# Polar metabolites in cerebrospinal fluid of children with acute lymphoblastic leukemia across five treatment timepoints

Cerebrospinal fluid was collected at planned lumbar punctures from children treated for acute lymphoblastic leukemia within a clinical trial. Samples were taken at diagnosis, on day 18 of induction, at the first and last lumbar punctures of the CNS-directed phase, and at the start of consolidation II. Treatment combines systemic and intrathecal chemotherapy, including pegylated asparaginase, an enzyme that hydrolyses circulating asparagine to aspartate. Polar metabolites were measured by targeted HILIC LC-MS.

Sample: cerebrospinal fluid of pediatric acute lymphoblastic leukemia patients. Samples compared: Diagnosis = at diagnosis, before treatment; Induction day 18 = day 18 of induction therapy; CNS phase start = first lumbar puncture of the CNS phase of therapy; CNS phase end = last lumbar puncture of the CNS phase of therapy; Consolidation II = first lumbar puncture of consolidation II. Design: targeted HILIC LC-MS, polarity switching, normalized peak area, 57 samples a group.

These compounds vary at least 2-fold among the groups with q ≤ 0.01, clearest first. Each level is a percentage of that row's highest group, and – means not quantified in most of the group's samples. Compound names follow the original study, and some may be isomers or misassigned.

molecule	Diagnosis	Induction day 18	CNS phase start	CNS phase end	Consolidation II
Asparagine	96	13	100	16	5
Taurine	72	43	100	94	97
3-Phosphoglyceric acid	52	100	35	43	37
Threonine	43	59	51	51	100
Pipecolic acid	30	100	35	46	56
Tyrosine	100	79	81	71	47
CAR 3:0	48	100	42	45	49
Phosphoenolpyruvic acid	49	100	36	41	38
Cystathionine	39	43	54	100	51
Asymmetric dimethylarginine	100	48	82	85	85
Pyridoxine	44	41	67	55	100
Phenylacetylglutamine	89	66	100	97	46

Asparagine is high at diagnosis and at the start of the CNS phase but falls to a small fraction of its peak at induction day 18, the end of the CNS phase and consolidation II, consistent with depletion by pegylated asparaginase. Taurine is lowest at induction day 18, and tyrosine is highest at diagnosis and lowest at consolidation II. Timepoints differ in the drugs given, so changes cannot be attributed to a single agent.